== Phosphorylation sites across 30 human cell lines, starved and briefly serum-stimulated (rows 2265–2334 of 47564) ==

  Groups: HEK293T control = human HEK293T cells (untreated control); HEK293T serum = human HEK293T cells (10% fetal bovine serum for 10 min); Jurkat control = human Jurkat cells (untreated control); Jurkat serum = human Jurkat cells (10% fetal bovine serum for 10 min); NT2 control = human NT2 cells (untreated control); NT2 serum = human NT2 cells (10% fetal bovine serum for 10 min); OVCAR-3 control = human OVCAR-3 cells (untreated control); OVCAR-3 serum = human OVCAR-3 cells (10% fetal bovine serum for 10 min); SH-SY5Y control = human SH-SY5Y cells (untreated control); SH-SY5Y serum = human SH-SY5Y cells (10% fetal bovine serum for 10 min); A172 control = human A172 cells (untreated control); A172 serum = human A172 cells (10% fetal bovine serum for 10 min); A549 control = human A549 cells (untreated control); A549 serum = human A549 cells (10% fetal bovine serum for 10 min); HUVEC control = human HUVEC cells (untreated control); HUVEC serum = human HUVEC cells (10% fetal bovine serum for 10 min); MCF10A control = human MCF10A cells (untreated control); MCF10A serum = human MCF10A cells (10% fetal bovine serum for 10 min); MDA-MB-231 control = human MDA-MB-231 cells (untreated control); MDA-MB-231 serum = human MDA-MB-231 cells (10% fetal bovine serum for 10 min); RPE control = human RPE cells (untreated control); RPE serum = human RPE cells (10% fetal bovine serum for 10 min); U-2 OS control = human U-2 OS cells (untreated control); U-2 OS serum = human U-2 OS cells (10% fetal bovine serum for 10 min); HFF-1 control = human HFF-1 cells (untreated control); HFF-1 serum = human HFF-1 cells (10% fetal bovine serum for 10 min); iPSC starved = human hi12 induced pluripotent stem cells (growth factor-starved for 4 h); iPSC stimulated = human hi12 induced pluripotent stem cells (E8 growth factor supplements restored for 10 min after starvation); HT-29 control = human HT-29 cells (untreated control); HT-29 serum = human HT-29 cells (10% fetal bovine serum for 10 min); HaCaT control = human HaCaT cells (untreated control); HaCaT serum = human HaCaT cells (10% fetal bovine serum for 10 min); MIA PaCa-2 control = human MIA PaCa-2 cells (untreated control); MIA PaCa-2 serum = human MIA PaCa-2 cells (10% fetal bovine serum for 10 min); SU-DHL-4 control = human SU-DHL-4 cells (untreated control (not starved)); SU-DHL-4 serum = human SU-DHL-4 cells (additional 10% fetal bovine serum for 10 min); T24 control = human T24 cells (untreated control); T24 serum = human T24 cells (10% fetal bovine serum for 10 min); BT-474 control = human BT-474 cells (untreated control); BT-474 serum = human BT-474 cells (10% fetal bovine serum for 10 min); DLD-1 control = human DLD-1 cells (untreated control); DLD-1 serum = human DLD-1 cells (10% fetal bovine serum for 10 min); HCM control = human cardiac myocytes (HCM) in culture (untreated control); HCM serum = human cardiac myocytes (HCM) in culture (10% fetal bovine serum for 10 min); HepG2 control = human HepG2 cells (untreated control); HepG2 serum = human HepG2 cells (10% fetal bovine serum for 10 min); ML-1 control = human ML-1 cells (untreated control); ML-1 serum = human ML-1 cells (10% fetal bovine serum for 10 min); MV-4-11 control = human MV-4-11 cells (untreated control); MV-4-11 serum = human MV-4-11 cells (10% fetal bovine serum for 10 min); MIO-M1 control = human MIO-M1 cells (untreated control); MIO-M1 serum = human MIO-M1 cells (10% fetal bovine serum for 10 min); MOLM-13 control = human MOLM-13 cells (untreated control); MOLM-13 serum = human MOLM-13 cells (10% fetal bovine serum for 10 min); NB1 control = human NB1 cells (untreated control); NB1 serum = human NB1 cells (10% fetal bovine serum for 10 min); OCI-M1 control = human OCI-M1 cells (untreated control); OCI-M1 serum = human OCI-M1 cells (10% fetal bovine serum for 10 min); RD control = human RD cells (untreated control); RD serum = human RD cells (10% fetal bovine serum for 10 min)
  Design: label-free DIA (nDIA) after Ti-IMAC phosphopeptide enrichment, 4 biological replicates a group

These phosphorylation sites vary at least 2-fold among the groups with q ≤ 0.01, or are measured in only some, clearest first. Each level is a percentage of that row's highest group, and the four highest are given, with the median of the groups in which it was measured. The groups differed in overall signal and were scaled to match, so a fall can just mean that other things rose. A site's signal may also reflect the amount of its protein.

{"gene": "FEZ2", "site": "T200", "accession": "Q9UHY8", "description": "Fasciculation and elongation protein zeta-2", "levels": "HCM control (100), HCM serum (86), HFF-1 control (72), MIO-M1 serum (43), median of 36 (8)"}
{"gene": "FRMD4A", "site": "S872", "accession": "Q9P2Q2", "description": "FERM domain-containing protein 4A", "levels": "HCM serum (100), HCM control (54), A172 serum (35), A172 control (16), median of 20 (5)"}
{"gene": "OSBPL5", "site": "S747", "accession": "Q9H0X9", "description": "Oxysterol-binding protein-related protein 5", "levels": "MCF10A control (100), HFF-1 control (82), MCF10A serum (76), HUVEC control (57), median of 56 (23)"}
{"gene": "DCBLD1", "site": "S635", "accession": "Q8N8Z6", "description": "Discoidin, CUB and LCCL domain-containing protein 1", "levels": "HFF-1 serum (100), HFF-1 control (73), A549 serum (61), A549 control (55), median of 40 (9)"}
{"gene": "PPP1CA", "site": "S22", "accession": "P62136", "description": "Serine/threonine-protein phosphatase PP1-alpha catalytic subunit", "levels": "RPE serum (100), RPE control (99), HFF-1 control (1), SU-DHL-4 control (<1), median of 30 (<1)"}
{"gene": "TOM1L1", "site": "S321", "accession": "O75674", "description": "TOM1-like protein 1", "levels": "BT-474 serum (100), BT-474 control (67), A549 serum (19), A549 control (17), median of 34 (8)"}
{"gene": "NAV1", "site": "S1382", "accession": "Q8NEY1", "description": "Neuron navigator 1", "levels": "NB1 control (100), NB1 serum (89), HUVEC control (49), NT2 control (34), median of 40 (8)"}
{"gene": "CEP97", "site": "S736", "accession": "Q8IW35", "description": "Centrosomal protein of 97 kDa", "levels": "A172 serum (100), A172 control (71), SH-SY5Y serum (59), SH-SY5Y control (55), median of 42 (24)"}
{"gene": "AKNA", "site": "S1228", "accession": "Q7Z591", "description": "Microtubule organization protein AKNA", "levels": "SU-DHL-4 control (100), SU-DHL-4 serum (79), Jurkat control (55), Jurkat serum (41), median of 26 (5)"}
{"gene": "SORBS1", "site": "S556", "accession": "Q9BX66", "description": "Sorbin and SH3 domain-containing protein 1", "levels": "U-2 OS serum (100), U-2 OS control (81), HepG2 serum (57), HepG2 control (42), median of 24 (4)"}
{"gene": "ZCCHC8", "site": "T492", "accession": "Q6NZY4", "description": "Zinc finger CCHC domain-containing protein 8", "levels": "SU-DHL-4 control (100), SU-DHL-4 serum (78), A549 serum (49), A549 control (40), median of 60 (12)"}
{"gene": "AHNAK", "site": "S5589", "accession": "Q09666", "description": "Neuroblast differentiation-associated protein AHNAK", "levels": "HFF-1 control (100), HFF-1 serum (99), MIO-M1 serum (97), HCM control (95), median of 52 (7)"}
{"gene": "AHNAK", "site": "S135", "accession": "Q09666", "description": "Neuroblast differentiation-associated protein AHNAK", "levels": "HFF-1 serum (100), A172 serum (88), MCF10A serum (85), T24 serum (76), median of 60 (14)"}
{"gene": "ASMTL", "site": "S239", "accession": "O95671", "description": "Probable bifunctional dTTP/UTP pyrophosphatase/methyltransferase protein", "levels": "MIA PaCa-2 serum (100), MIA PaCa-2 control (85), U-2 OS serum (83), HUVEC serum (74), median of 58 (9)"}
{"gene": "MATR3", "site": "S4", "accession": "P43243", "description": "Matrin-3", "levels": "MV-4-11 control (100), MV-4-11 serum (78), T24 control (41), HaCaT serum (36), median of 58 (20)"}
{"gene": "LMO7", "site": "S257", "accession": "Q8WWI1", "description": "LIM domain only protein 7", "levels": "HFF-1 control (100), HFF-1 serum (66), RPE control (60), RPE serum (46), median of 30 (2)"}
{"gene": "SEC16A", "site": "S2022", "accession": "O15027", "description": "Protein transport protein Sec16A", "levels": "BT-474 serum (100), A172 serum (92), A172 control (78), BT-474 control (64), median of 60 (16)"}
{"gene": "ASNSD1", "site": "S636", "accession": "Q9NWL6", "description": "Asparagine synthetase domain-containing protein 1", "levels": "HCM control (100), HCM serum (50), RD control (17), HEK293T serum (13), median of 40 (4)"}
{"gene": "BCL3", "site": "S41", "accession": "P20749", "description": "B-cell lymphoma 3 protein", "levels": "SU-DHL-4 control (100), A549 serum (97), A549 control (96), T24 control (89), median of 54 (12)"}
{"gene": "MBD3", "site": "S144", "accession": "O95983", "description": "Methyl-CpG-binding domain protein 3", "levels": "HEK293T serum (100), MOLM-13 control (99), MOLM-13 serum (99), HEK293T control (97), median of 54 (11)"}
{"gene": "SNX27", "site": "T215", "accession": "Q96L92", "description": "Sorting nexin-27", "levels": "NB1 serum (100), NB1 control (97), RD control (77), RD serum (62), median of 46 (12)"}
{"gene": "ZC2HC1A", "site": "T258", "accession": "Q96GY0", "description": "Zinc finger C2HC domain-containing protein 1A", "levels": "RD serum (100), RD control (93), NB1 control (65), MIO-M1 control (64), median of 30 (18)"}
{"gene": "PRKD2", "site": "S214", "accession": "Q9BZL6", "description": "Serine/threonine-protein kinase D2", "levels": "MV-4-11 serum (100), MV-4-11 control (91), HFF-1 serum (69), RPE serum (68), median of 60 (7)"}
{"gene": "ASAP2", "site": "Y763", "accession": "O43150", "description": "Arf-GAP with SH3 domain, ANK repeat and PH domain-containing protein 2", "levels": "HT-29 control (100), RPE control (77), HT-29 serum (74), RPE serum (58), median of 38 (5)"}
{"gene": "KRT8", "site": "S124", "accession": "P05787", "description": "Keratin, type II cytoskeletal 8", "levels": "HT-29 control (100), HT-29 serum (99), DLD-1 control (57), HepG2 control (51), median of 30 (6)"}
{"gene": "PPFIBP2", "site": "S329", "accession": "Q8ND30", "description": "Liprin-beta-2", "levels": "DLD-1 serum (100), MCF10A serum (87), BT-474 control (81), HaCaT serum (79), median of 52 (10)"}
{"gene": "KCTD8", "site": "S410", "accession": "Q6ZWB6", "description": "BTB/POZ domain-containing protein KCTD8", "levels": "HEK293T serum (100), HEK293T control (62), iPSC stimulated (48), iPSC starved (47), median of 12 (9)"}
{"gene": "NCKAP5L", "site": "S1194", "accession": "Q9HCH0", "description": "Nck-associated protein 5-like", "levels": "NB1 control (100), MIO-M1 control (87), RD control (83), SH-SY5Y control (76), median of 56 (13)"}
{"gene": "SRGAP2", "site": "S916", "accession": "O75044", "description": "SLIT-ROBO Rho GTPase-activating protein 2", "levels": "NB1 serum (100), MDA-MB-231 control (96), NB1 control (95), T24 control (73), median of 60 (25)"}
{"gene": "PRC1", "site": "T470", "accession": "O43663", "description": "Protein regulator of cytokinesis 1", "levels": "SH-SY5Y control (100), MIO-M1 control (87), HEK293T control (85), SH-SY5Y serum (79), median of 58 (38)"}
{"gene": "FHOD1", "site": "S486", "accession": "Q9Y613", "description": "FH1/FH2 domain-containing protein 1", "levels": "iPSC stimulated (100), iPSC starved (93), OCI-M1 control (60), U-2 OS control (59), median of 48 (15)"}
{"gene": "FHDC1", "site": "S664", "accession": "Q9C0D6", "description": "FH2 domain-containing protein 1", "levels": "iPSC stimulated (100), OVCAR-3 serum (87), iPSC starved (45), OVCAR-3 control (33), median of 28 (3)"}
{"gene": "TBC1D10A", "site": "S409", "accession": "Q9BXI6", "description": "TBC1 domain family member 10A", "levels": "HFF-1 serum (100), ML-1 serum (83), ML-1 control (74), HCM serum (48), median of 44 (9)"}
{"gene": "SLC23A2", "site": "S81", "accession": "Q9UGH3", "description": "Solute carrier family 23 member 2", "levels": "HepG2 serum (100), HepG2 control (72), RPE serum (68), MIO-M1 serum (60), median of 58 (9)"}
{"gene": "NEDD4L", "site": "S303", "accession": "Q96PU5", "description": "E3 ubiquitin-protein ligase NEDD4-like", "levels": "MDA-MB-231 serum (100), MDA-MB-231 control (93), BT-474 control (62), BT-474 serum (56), median of 36 (9)"}
{"gene": "ATP8B2", "site": "S1187", "accession": "P98198", "description": "Phospholipid-transporting ATPase ID", "levels": "HFF-1 control (100), HCM control (80), HFF-1 serum (79), HCM serum (52), median of 38 (9)"}
{"gene": "RANBP2", "site": "S1509", "accession": "P49792", "description": "E3 SUMO-protein ligase RanBP2", "levels": "MCF10A control (100), MCF10A serum (83), SU-DHL-4 serum (81), HepG2 serum (61), median of 60 (6)"}
{"gene": "KIF26A", "site": "S1726", "accession": "Q9ULI4", "description": "Kinesin-like protein KIF26A", "levels": "NB1 serum (100), NB1 control (33), SH-SY5Y serum (7), SH-SY5Y control (3), median of 22 (<1)"}
{"gene": "MTUS1", "site": "S663", "accession": "Q9ULD2", "description": "Microtubule-associated tumor suppressor 1", "levels": "A549 control (100), A549 serum (89), OVCAR-3 control (20), DLD-1 control (17), median of 18 (3)"}
{"gene": "PDLIM5", "site": "S309", "accession": "Q96HC4", "description": "PDZ and LIM domain protein 5", "levels": "HUVEC serum (100), HUVEC control (87), T24 control (61), T24 serum (46), median of 44 (3)"}
{"gene": "ATF7IP", "site": "S477", "accession": "Q6VMQ6", "description": "Activating transcription factor 7-interacting protein 1", "levels": "NT2 control (100), NT2 serum (71), MIA PaCa-2 serum (52), HaCaT serum (50), median of 60 (19)"}
{"gene": "SRCIN1", "site": "S45", "accession": "Q9C0H9", "description": "SRC kinase signaling inhibitor 1", "levels": "BT-474 control (100), BT-474 serum (96), HepG2 serum (28), HepG2 control (27), median of 38 (2)"}
{"gene": "TBC1D1", "site": "S503", "accession": "Q86TI0", "description": "TBC1 domain family member 1", "levels": "U-2 OS serum (100), OVCAR-3 serum (95), OVCAR-3 control (76), SU-DHL-4 control (67), median of 42 (6)"}
{"gene": "IRF2BP2", "site": "S318", "accession": "Q7Z5L9", "description": "Interferon regulatory factor 2-binding protein 2", "levels": "MOLM-13 serum (100), MOLM-13 control (85), ML-1 serum (27), MIA PaCa-2 control (21), median of 48 (2)"}
{"gene": "FRMD5", "site": "S375", "accession": "Q7Z6J6", "description": "FERM domain-containing protein 5", "levels": "HUVEC control (100), MIO-M1 control (96), MIO-M1 serum (77), HUVEC serum (67), median of 46 (8)"}
{"gene": "MAP1B", "site": "S1208", "accession": "P46821", "description": "Microtubule-associated protein 1B", "levels": "A172 control (100), NB1 control (87), A172 serum (86), NB1 serum (69), median of 40 (21)"}
{"gene": "EML4", "site": "T237", "accession": "Q9HC35", "description": "Echinoderm microtubule-associated protein-like 4", "levels": "HepG2 serum (100), HepG2 control (72), iPSC stimulated (34), iPSC starved (28), median of 40 (3)"}
{"gene": "PARD3", "site": "S852", "accession": "Q8TEW0", "description": "Partitioning defective 3 homolog", "levels": "A549 control (100), MIA PaCa-2 serum (81), HepG2 control (80), A172 control (76), median of 56 (33)"}
{"gene": "CDC40", "site": "S43", "accession": "O60508", "description": "Pre-mRNA-processing factor 17", "levels": "Jurkat control (100), SH-SY5Y control (98), HEK293T control (96), Jurkat serum (89), median of 48 (31)"}
{"gene": "NPM1", "site": "S243", "accession": "P06748", "description": "Nucleophosmin", "levels": "MIA PaCa-2 serum (100), MIA PaCa-2 control (94), HT-29 serum (84), HaCaT control (83), median of 32 (4)"}
{"gene": "TOR1AIP1", "site": "S143", "accession": "Q5JTV8", "description": "Torsin-1A-interacting protein 1", "levels": "MCF10A control (100), HepG2 serum (71), HepG2 control (70), MIA PaCa-2 control (66), median of 40 (39)"}
{"gene": "ZNF592", "site": "S460", "accession": "Q92610", "description": "Zinc finger protein 592", "levels": "SU-DHL-4 control (100), SU-DHL-4 serum (97), HaCaT control (80), HT-29 serum (66), median of 30 (4)"}
{"gene": "INPP5J", "site": "S150", "accession": "Q15735", "description": "Phosphatidylinositol 4,5-bisphosphate 5-phosphatase A", "levels": "BT-474 serum (100), U-2 OS serum (58), BT-474 control (51), U-2 OS control (39), median of 32 (4)"}
{"gene": "VPS51", "site": "S652", "accession": "Q9UID3", "description": "Vacuolar protein sorting-associated protein 51 homolog", "levels": "HFF-1 control (100), MCF10A control (77), HCM control (70), RPE control (64), median of 54 (43)"}
{"gene": "SETD1A", "site": "S1169", "accession": "O15047", "description": "Histone-lysine N-methyltransferase SETD1A", "levels": "A172 serum (100), HCM serum (79), BT-474 serum (77), T24 serum (57), median of 48 (7)"}
{"gene": "PSEN2", "site": "S22", "accession": "P49810", "description": "Presenilin-2", "levels": "MCF10A control (100), MCF10A serum (94), A549 serum (23), A549 control (16), median of 40 (3)"}
{"gene": "POM121", "site": "S393", "accession": "Q96HA1", "description": "Nuclear envelope pore membrane protein POM 121", "levels": "MIO-M1 serum (100), HEK293T control (77), Jurkat control (75), HEK293T serum (63), median of 58 (28)"}
{"gene": "MTCL1", "site": "S622", "accession": "Q9Y4B5", "description": "Microtubule cross-linking factor 1", "levels": "RPE serum (100), HCM serum (94), A549 serum (92), HCM control (73), median of 46 (9)"}
{"gene": "PRRC2B", "site": "S556", "accession": "Q5JSZ5", "description": "Protein PRRC2B", "levels": "RPE serum (100), HEK293T serum (93), NB1 control (88), RPE control (85), median of 50 (60)"}
{"gene": "HECTD4", "site": "T2080", "accession": "Q9Y4D8", "description": "Probable E3 ubiquitin-protein ligase HECTD4", "levels": "SU-DHL-4 control (100), SU-DHL-4 serum (84), MIA PaCa-2 serum (82), MIA PaCa-2 control (82), median of 46 (20)"}
{"gene": "ROR2", "site": "S449", "accession": "Q01974", "description": "Tyrosine-protein kinase transmembrane receptor ROR2", "levels": "NB1 serum (100), NB1 control (32), HFF-1 serum (22), SH-SY5Y serum (18), median of 22 (3)"}
{"gene": "BEGAIN", "site": "S563", "accession": "Q9BUH8", "description": "Brain-enriched guanylate kinase-associated protein", "levels": "NB1 control (100), NB1 serum (83), SH-SY5Y control (21), MIA PaCa-2 control (21), median of 30 (2)"}
{"gene": "DCBLD2", "site": "S598", "accession": "Q96PD2", "description": "Discoidin, CUB and LCCL domain-containing protein 2", "levels": "RPE control (100), RPE serum (86), A172 serum (55), A172 control (46), median of 40 (6)"}
{"gene": "UHRF1", "site": "S639", "accession": "Q96T88", "description": "E3 ubiquitin-protein ligase UHRF1", "levels": "SU-DHL-4 serum (100), SU-DHL-4 control (82), MIA PaCa-2 control (35), HEK293T control (32), median of 30 (1)"}
{"gene": "TRIP10", "site": "S335", "accession": "Q15642", "description": "Cdc42-interacting protein 4", "levels": "MCF10A serum (100), OVCAR-3 serum (65), HFF-1 serum (58), HCM serum (52), median of 38 (4)"}
{"gene": "CSRP1", "site": "S192", "accession": "P21291", "description": "Cysteine and glycine-rich protein 1", "levels": "HFF-1 control (100), A549 control (93), A549 serum (90), HUVEC serum (89), median of 60 (25)"}
{"gene": "CRK", "site": "S83", "accession": "P46108", "description": "Adapter molecule crk", "levels": "SH-SY5Y control (100), MDA-MB-231 control (89), MDA-MB-231 serum (85), MIA PaCa-2 control (85), median of 56 (24)"}
{"gene": "PCLO", "site": "S429", "accession": "Q9Y6V0", "description": "Protein piccolo", "levels": "NB1 control (100), NB1 serum (86), SH-SY5Y control (63), SH-SY5Y serum (62), median of 30 (7)"}
{"gene": "YEATS2", "site": "T478", "accession": "Q9ULM3", "description": "YEATS domain-containing protein 2", "levels": "NT2 control (100), NT2 serum (96), HT-29 serum (60), HT-29 control (56), median of 48 (24)"}
{"gene": "MYO18A", "site": "S1067", "accession": "Q92614", "description": "Unconventional myosin-XVIIIa", "levels": "RPE serum (100), MOLM-13 serum (88), MOLM-13 control (85), MV-4-11 control (85), median of 58 (22)"}